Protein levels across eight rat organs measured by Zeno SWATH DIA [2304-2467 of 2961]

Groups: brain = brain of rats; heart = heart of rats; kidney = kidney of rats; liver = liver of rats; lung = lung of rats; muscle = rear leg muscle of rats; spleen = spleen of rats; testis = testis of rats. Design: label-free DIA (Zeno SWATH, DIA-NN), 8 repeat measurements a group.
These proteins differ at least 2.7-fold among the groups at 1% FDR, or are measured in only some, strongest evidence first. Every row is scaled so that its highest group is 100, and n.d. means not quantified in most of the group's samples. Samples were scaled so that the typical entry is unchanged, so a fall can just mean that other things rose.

Gene	Protein id	Description	brain	heart	kidney	liver	lung	muscle	spleen	testis
Upb1	Q03248	Beta-ureidopropionase	n.d.	n.d.	22	100	n.d.	n.d.	n.d.	n.d.
Mapk9	P49186	Mitogen-activated protein kinase 9	100	n.d.	23	53	30	42	25	52
Nrxn1	Q63372	Neurexin-1	100	n.d.	n.d.	n.d.	13	n.d.	n.d.	n.d.
Abcb7	Q704E8	Iron-sulfur clusters transporter ABCB7, mitochondrial	47	100	71	72	41	46	66	21
Rassf2	Q3B7D5	Ras association domain-containing protein 2	n.d.	n.d.	14	n.d.	17	n.d.	100	55
Smg9	Q5PQS6	Nonsense-mediated mRNA decay factor SMG9	13	n.d.	18	n.d.	n.d.	n.d.	35	100
Ccdc47	Q5U2X6	PAT complex subunit CCDC47	42	44	54	89	49	100	41	36
Tars2	Q68FW7	Threonine--tRNA ligase, mitochondrial	81	100	52	52	n.d.	64	29	30
Tdrp	Q498E2	Testis development-related protein	n.d.	n.d.	26	n.d.	24	n.d.	n.d.	100
Acp5	P29288	Tartrate-resistant acid phosphatase type 5	n.d.	n.d.	28	14	n.d.	n.d.	100	n.d.
Unc119	Q62885	Protein unc-119 homolog A	n.d.	n.d.	22	n.d.	26	n.d.	41	100
Cuta	Q6MGD0	Protein CutA	58	100	64	62	30	55	64	46
Nup153	P49791	Nuclear pore complex protein Nup153	25	38	39	41	46	n.d.	100	48
Knstrn	Q6AXN6	Small kinetochore-associated protein	n.d.	n.d.	n.d.	n.d.	n.d.	n.d.	14	100
Golga5	Q3ZU82	Golgin subfamily A member 5	31	43	86	100	66	n.d.	74	94
Zw10	Q4V8C2	Centromere/kinetochore protein zw10 homolog	33	n.d.	23	32	34	30	31	100
Vwa1	Q642A6	von Willebrand factor A domain-containing protein 1	49	100	77	n.d.	43	n.d.	21	29
Slc9a1	P26431	Sodium/hydrogen exchanger 1	100	n.d.	34	17	36	n.d.	43	n.d.
Prrc2a	Q6MG48	Protein PRRC2A	45	38	32	50	39	n.d.	83	100
Ube4a	Q6P7A2	Ubiquitin conjugation factor E4 A	40	66	35	45	38	n.d.	21	100
Gorasp2	Q9R064	Golgi reassembly-stacking protein 2	42	n.d.	40	95	48	n.d.	36	100
Rab12	P35284	Ras-related protein Rab-12	92	100	25	n.d.	87	41	43	60
Mta1	Q62599	Metastasis-associated protein MTA1	25	n.d.	26	29	53	n.d.	100	79
Eif2b5	Q64350	Translation initiation factor eIF2B subunit epsilon	34	n.d.	45	42	35	n.d.	49	100
Plek	Q4KM33	Pleckstrin	n.d.	n.d.	n.d.	n.d.	22	n.d.	100	n.d.
Hspb2	O35878	Heat shock protein beta-2	n.d.	100	n.d.	n.d.	n.d.	46	n.d.	n.d.
Sdf4	Q91ZS3	45 kDa calcium-binding protein	13	27	24	42	22	n.d.	37	100
Ocln	Q6P6T5	Occludin	n.d.	n.d.	81	26	100	n.d.	22	n.d.
Tprkb	Q5PQR8	EKC/KEOPS complex subunit Tprkb	49	n.d.	64	45	91	n.d.	100	29
Sipa1l1	O35412	Signal-induced proliferation-associated 1-like protein 1	100	n.d.	22	n.d.	19	n.d.	n.d.	n.d.
Pla2g6	P97570	85/88 kDa calcium-independent phospholipase A2	15	n.d.	29	n.d.	16	n.d.	n.d.	100
Sqle	P52020	Squalene monooxygenase	9	n.d.	16	84	21	n.d.	100	12
Q5M951	Q5M951	UPF0688 protein C1orf174 homolog	n.d.	n.d.	60	60	25	n.d.	100	20
Rilpl1	D3ZUQ0	RILP-like protein 1	100	n.d.	47	n.d.	59	n.d.	44	15
Ciapin1	Q5XID1	Anamorsin	34	67	47	22	n.d.	n.d.	50	100
Rabggtb	Q08603	Geranylgeranyl transferase type-2 subunit beta	100	52	41	47	28	61	37	25
Wasl	O08816	Actin nucleation-promoting factor WASL	100	37	77	58	70	n.d.	37	54
Cpsf4	Q5FVR7	Cleavage and polyadenylation specificity factor subunit 4	n.d.	n.d.	36	28	38	n.d.	66	100
Dad1	P61805	Dolichyl-diphosphooligosaccharide--protein glycosyltransferase subunit DAD1	28	n.d.	32	100	70	n.d.	33	95
Gpld1	Q8R2H5	Phosphatidylinositol-glycan-specific phospholipase D	n.d.	73	15	50	51	n.d.	100	22
Gtpbp1	D2XV59	GTP-binding protein 1	57	78	38	23	42	n.d.	100	86
Rbm47	Q66H68	RNA-binding protein 47	n.d.	n.d.	100	42	27	n.d.	n.d.	13
Cnot10	Q5XIA4	CCR4-NOT transcription complex subunit 10	32	n.d.	22	28	46	n.d.	42	100
Ccdc91	Q6AY97	Coiled-coil domain-containing protein 91	12	13	16	10	19	36	21	100
Vamp5	Q9Z2J5	Vesicle-associated membrane protein 5	n.d.	48	31	27	26	100	89	n.d.
Katnal1	Q5XIK7	Katanin p60 ATPase-containing subunit A-like 1	53	n.d.	14	38	16	n.d.	22	100
Mipep	Q01992	Mitochondrial intermediate peptidase	44	100	73	70	n.d.	49	29	45
Wdr26	F1LTR1	WD repeat-containing protein 26	86	n.d.	29	n.d.	55	n.d.	58	100
Acsl3	Q63151	Fatty acid CoA ligase Acsl3	68	n.d.	20	41	20	40	n.d.	100
Ugt2b15	P36511	UDP-glucuronosyltransferase 2B15	n.d.	n.d.	7	100	n.d.	n.d.	n.d.	n.d.
Rnf181	Q6AXU4	E3 ubiquitin-protein ligase RNF181	19	44	91	70	23	n.d.	100	25
Zc3h15	Q6U6G5	Zinc finger CCCH domain-containing protein 15	35	100	58	79	45	86	97	96
Manba	Q4FZV0	Beta-mannosidase	n.d.	n.d.	100	65	40	n.d.	27	41
Ralgapa1	O55007	Ral GTPase-activating protein subunit alpha-1	61	100	15	17	71	74	23	43
Tm9sf4	Q4KLL4	Transmembrane 9 superfamily member 4	46	23	92	95	100	n.d.	33	97
Lipe	P15304	Hormone-sensitive lipase	13	36	n.d.	n.d.	28	n.d.	n.d.	100
Gnb3	P52287	Guanine nucleotide-binding protein G(I)/G(S)/G(T) subunit beta-3	n.d.	82	n.d.	35	n.d.	n.d.	100	35
Ift46	Q6AXQ9	Intraflagellar transport protein 46 homolog	n.d.	100	n.d.	n.d.	n.d.	n.d.	n.d.	15
Habp4	A1L1K8	Intracellular hyaluronan-binding protein 4	100	75	29	40	n.d.	n.d.	n.d.	75
Sbno1	Q5BJL5	Protein strawberry notch homolog 1	34	n.d.	23	15	32	n.d.	54	100
Gtf2f2	Q01750	General transcription factor IIF subunit 2	14	n.d.	19	n.d.	27	n.d.	100	53
Uba5	Q5M7A4	Ubiquitin-like modifier-activating enzyme 5	100	21	47	78	50	41	44	81
Rplp1	P19944	Large ribosomal subunit protein P1	29	70	42	78	57	74	100	38
Ppp1r1a	P19103	Protein phosphatase 1 regulatory subunit 1A	79	21	100	n.d.	n.d.	98	n.d.	n.d.
Nup35	Q68FY1	Nucleoporin NUP35	21	28	34	21	40	n.d.	100	40
Cyp2d4	Q64680	Cytochrome P450 2D4	n.d.	n.d.	32	100	n.d.	n.d.	n.d.	n.d.
Rabep2	Q62835	Rab GTPase-binding effector protein 2	15	19	34	25	36	n.d.	100	55
Arhgap29	Q5PQJ5	Rho GTPase-activating protein 29	100	n.d.	45	23	82	n.d.	35	53
Nucks1	Q9EPJ0	Nuclear ubiquitous casein and cyclin-dependent kinase substrate 1	43	n.d.	58	44	47	n.d.	100	20
Thrap3	Q5M7V8	Thyroid hormone receptor-associated protein 3	23	21	35	40	47	64	100	74
Yme1l1	Q925S8	ATP-dependent zinc metalloprotease YME1L1	39	82	100	83	28	93	45	31
Pals1	B4F7E7	Protein PALS1	37	n.d.	91	n.d.	100	n.d.	n.d.	26
Bcar1	Q63767	Breast cancer anti-estrogen resistance protein 1	3	n.d.	3	100	3	n.d.	3	3
Mx1	P18588	Interferon-induced GTP-binding protein Mx1	n.d.	n.d.	n.d.	n.d.	15	n.d.	100	n.d.
Pelo	Q5XIP1	Protein pelota homolog	33	53	35	28	25	44	29	100
Idi1	O35760	Isopentenyl-diphosphate Delta-isomerase 1	41	n.d.	29	82	39	n.d.	38	100
Ca5b	Q66HG6	Carbonic anhydrase 5B, mitochondrial	n.d.	n.d.	100	n.d.	5	n.d.	n.d.	12
Aldh1a2	Q63639	Retinal dehydrogenase 2	18	n.d.	19	n.d.	62	n.d.	n.d.	100
C8b	P55314	Complement component C8 beta chain	n.d.	100	50	65	73	n.d.	17	69
Sgf29	P0C606	SAGA-associated factor 29	n.d.	n.d.	35	n.d.	21	n.d.	65	100
Fam234a	Q5M7W6	Protein FAM234A	n.d.	61	100	29	49	n.d.	n.d.	25
Prkab1	P80386	5'-AMP-activated protein kinase subunit beta-1	27	100	75	97	57	n.d.	49	n.d.
Rab19	Q5M7U5	Ras-related protein Rab-19	100	n.d.	11	40	n.d.	n.d.	n.d.	n.d.
Sod3	Q08420	Extracellular superoxide dismutase [Cu-Zn]	n.d.	100	53	26	50	87	n.d.	46
Smad2	O70436	Mothers against decapentaplegic homolog 2	26	n.d.	46	n.d.	78	n.d.	100	35
Pi4k2a	Q99M64	Phosphatidylinositol 4-kinase type 2-alpha	100	51	37	25	51	n.d.	25	67
Rnf114	Q6J2U6	E3 ubiquitin-protein ligase RNF114	n.d.	100	31	36	48	n.d.	65	67
Amdhd2	Q5BJY6	N-acetylglucosamine-6-phosphate deacetylase	n.d.	n.d.	100	n.d.	24	n.d.	67	29
Ctbp2	Q9EQH5	C-terminal-binding protein 2	25	27	46	n.d.	100	n.d.	40	80
Pag1	Q9JM80	Phosphoprotein associated with glycosphingolipid-enriched microdomains 1	42	n.d.	27	23	100	n.d.	71	24
Nisch	Q4G017	Nischarin	100	n.d.	52	21	45	n.d.	60	23
Nudt18	Q641Y7	8-oxo-dGDP phosphatase NUDT18	12	n.d.	n.d.	n.d.	n.d.	n.d.	n.d.	100
Bcl2l1	P53563	Bcl-2-like protein 1	47	42	100	31	39	n.d.	43	31
Stx8	Q9Z2Q7	Syntaxin-8	42	20	46	40	37	35	100	37
Rpap3	Q68FQ7	RNA polymerase II-associated protein 3	22	n.d.	23	48	26	n.d.	39	100
Gls2	P28492	Glutaminase liver isoform, mitochondrial	22	n.d.	n.d.	100	n.d.	n.d.	n.d.	n.d.
Prune2	Q5BJR4	Protein prune homolog 2	100	n.d.	n.d.	n.d.	n.d.	n.d.	19	n.d.
Sgip1	P0DJJ3	SH3-containing GRB2-like protein 3-interacting protein 1	100	n.d.	n.d.	n.d.	n.d.	n.d.	n.d.	6
Nostrin	Q5I0D6	Nostrin	13	n.d.	37	35	100	n.d.	17	20
Steap3	Q5RKL5	Metalloreductase STEAP3	33	n.d.	n.d.	100	n.d.	n.d.	27	23
Dhodh	Q63707	Dihydroorotate dehydrogenase (quinone), mitochondrial	52	100	39	90	n.d.	n.d.	17	18
Dgkz	O08560	Diacylglycerol kinase zeta	100	n.d.	19	n.d.	33	n.d.	67	n.d.
Washc1	B2RYF7	WASH complex subunit 1	42	n.d.	98	70	72	n.d.	100	33
Picalm	O55012	Phosphatidylinositol-binding clathrin assembly protein	71	40	100	57	69	27	72	48
Tap1	P36370	Antigen peptide transporter 1	n.d.	n.d.	24	32	69	n.d.	100	26
Gtpbp4	Q99P77	GTP-binding protein 4	n.d.	n.d.	29	29	66	n.d.	100	86
Slc19a1	Q62866	Reduced folate transporter	n.d.	28	40	50	26	n.d.	n.d.	100
Inpp4a	Q62784	Inositol polyphosphate-4-phosphatase type I A	100	n.d.	n.d.	n.d.	17	n.d.	11	n.d.
Cyth3	P97696	Cytohesin-3	91	n.d.	n.d.	n.d.	100	n.d.	n.d.	23
Aldh1b1	Q66HF8	Aldehyde dehydrogenase X, mitochondrial	57	n.d.	10	100	n.d.	n.d.	n.d.	n.d.
Igfals	P35859	Insulin-like growth factor-binding protein complex acid labile subunit	n.d.	100	24	75	86	n.d.	26	58
Eif1a	Q6VV72	Eukaryotic translation initiation factor 1A	30	n.d.	41	43	49	41	100	87
Acot8	Q8VHK0	Acyl-coenzyme A thioesterase 8	32	n.d.	73	41	n.d.	n.d.	100	45
Tprg1l	A8WCF8	Tumor protein p63-regulated gene 1-like protein	100	n.d.	17	n.d.	19	n.d.	n.d.	21
Stxbp5	Q9WU70	Syntaxin-binding protein 5	100	n.d.	22	n.d.	17	n.d.	26	n.d.
Lcmt1	Q6P4Z6	Leucine carboxyl methyltransferase 1	100	n.d.	23	n.d.	31	n.d.	31	57
Zbtb7a	Q9QZ48	Zinc finger and BTB domain-containing protein 7A	23	n.d.	25	n.d.	n.d.	n.d.	100	n.d.
Arfip2	Q6AY65	Arfaptin-2	100	n.d.	51	24	81	n.d.	41	29
Shc3	O70143	SHC-transforming protein 3	100	n.d.	n.d.	46	42	n.d.	54	30
Tax1bp1	Q66HA4	Tax1-binding protein 1 homolog	30	n.d.	39	n.d.	37	n.d.	54	100
Cdc73	Q4V8C8	Parafibromin	28	n.d.	44	51	49	n.d.	100	64
Mlst8	Q9Z2K5	Target of rapamycin complex subunit LST8	100	n.d.	41	36	44	n.d.	35	25
Dhcr24	Q5BQE6	Delta(24)-sterol reductase	n.d.	n.d.	n.d.	100	n.d.	n.d.	n.d.	27
Ppp1r10	O55000	Serine/threonine-protein phosphatase 1 regulatory subunit 10	17	n.d.	n.d.	n.d.	n.d.	n.d.	100	58
Abca2	Q9ESR9	ATP-binding cassette sub-family A member 2	100	n.d.	66	n.d.	n.d.	n.d.	n.d.	16
Zc3hav1	Q8K3Y6	Zinc finger CCCH-type antiviral protein 1	n.d.	n.d.	33	50	62	n.d.	100	n.d.
Mrpl2	Q498T4	Large ribosomal subunit protein uL2m	39	100	61	51	n.d.	65	32	27
Cndp1	Q66HG3	Beta-Ala-His dipeptidase	32	n.d.	100	52	21	n.d.	n.d.	21
Vamp7	Q9JHW5	Vesicle-associated membrane protein 7	100	n.d.	76	36	85	n.d.	52	36
Rnf2	Q4KLY4	E3 ubiquitin-protein ligase RING2	n.d.	42	30	28	46	n.d.	100	61
Camk2b	P08413	Calcium/calmodulin-dependent protein kinase type II subunit beta	100	n.d.	n.d.	n.d.	n.d.	28	n.d.	n.d.
Pih1d1	Q4V7F5	PIH1 domain-containing protein 1	27	n.d.	15	19	24	n.d.	27	100
Arglu1	Q5BJT0	Arginine and glutamate-rich protein 1	55	n.d.	30	30	35	n.d.	100	55
Adh4	Q64563	All-trans-retinol dehydrogenase [NAD(+)] ADH4	n.d.	n.d.	n.d.	100	n.d.	n.d.	n.d.	23
Plekhf1	Q68FU1	Pleckstrin homology domain-containing family F member 1	n.d.	n.d.	100	22	64	n.d.	44	30
Nrp1	Q9QWJ9	Neuropilin-1	24	100	38	n.d.	79	n.d.	29	n.d.
Cyp4a10	P08516	Cytochrome P450 4A10	n.d.	n.d.	19	100	n.d.	n.d.	n.d.	n.d.
Ugt1a7	Q64633	UDP-glucuronosyltransferase 1A7	n.d.	n.d.	35	62	35	n.d.	50	100
Cyp20a1	Q6P7D4	Cytochrome P450 20A1	n.d.	n.d.	n.d.	n.d.	16	100	n.d.	6
Washc2	Q80X08	WASH complex subunit 2	40	n.d.	87	78	57	n.d.	100	28
Gnpat	Q9ES71	Dihydroxyacetone phosphate acyltransferase	28	n.d.	37	54	33	n.d.	38	100
Gatc	D3ZY68	Glutamyl-tRNA(Gln) amidotransferase subunit C, mitochondrial	15	100	21	14	n.d.	n.d.	n.d.	n.d.
Golga7	Q6AYQ1	Golgin subfamily A member 7	100	n.d.	37	48	64	n.d.	37	29
Nudt19	Q6AYD9	Acyl-coenzyme A diphosphatase NUDT19	20	57	42	100	26	n.d.	n.d.	39
Mrpl37	Q6AXT0	Large ribosomal subunit protein mL37	29	100	54	49	22	62	32	28
Farp1	F1LYQ8	FERM, ARHGEF and pleckstrin domain-containing protein 1	100	n.d.	49	23	90	n.d.	n.d.	n.d.
Sec14l3	Q9Z1J8	SEC14-like protein 3	10	n.d.	n.d.	14	100	n.d.	n.d.	n.d.
Echdc1	Q6AYG5	Ethylmalonyl-CoA decarboxylase	100	n.d.	43	89	51	45	31	56
Micu1	Q6P6Q9	Calcium uptake protein 1, mitochondrial	100	n.d.	16	42	27	n.d.	22	25
Folh1	P70627	Glutamate carboxypeptidase 2	78	n.d.	100	n.d.	27	n.d.	n.d.	36
Taok1	O88664	Serine/threonine-protein kinase TAO1	100	n.d.	20	n.d.	39	n.d.	n.d.	27
Grm1	P23385	Metabotropic glutamate receptor 1	17	n.d.	30	19	50	n.d.	43	100
Tubg1	P83888	Tubulin gamma-1 chain	85	22	47	23	69	44	69	100
Cdc42ep2	Q5PQP4	Cdc42 effector protein 2	100	n.d.	n.d.	n.d.	81	n.d.	22	n.d.
Appl2	B4F779	DCC-interacting protein 13-beta	64	n.d.	21	27	26	n.d.	n.d.	100
Espn	Q63618	Espin	n.d.	n.d.	41	n.d.	n.d.	n.d.	n.d.	100
Ciao3	Q5BK18	Cytosolic iron-sulfur assembly component 3	26	49	58	43	14	100	22	19
Pde10a	Q9QYJ6	cAMP and cAMP-inhibited cGMP 3',5'-cyclic phosphodiesterase 10A	100	n.d.	n.d.	n.d.	n.d.	n.d.	n.d.	6
Aebp1	A2RUV9	Adipocyte enhancer-binding protein 1	n.d.	n.d.	98	n.d.	100	n.d.	20	46
Txndc15	Q5BJT4	Thioredoxin domain-containing protein 15	34	n.d.	42	100	n.d.	n.d.	n.d.	27
Slc22a23	Q9QZG1	Solute carrier family 22 member 23	100	n.d.	23	30	n.d.	n.d.	n.d.	n.d.
Q6MG12	Q6MG12	Uncharacterized protein C6orf136 homolog	74	100	55	n.d.	n.d.	n.d.	n.d.	20
Slc22a5	O70594	Organic cation/carnitine transporter 2	n.d.	n.d.	100	n.d.	n.d.	n.d.	n.d.	21
Coro6	Q920J3	Coronin-6	25	58	n.d.	n.d.	n.d.	100	n.d.	n.d.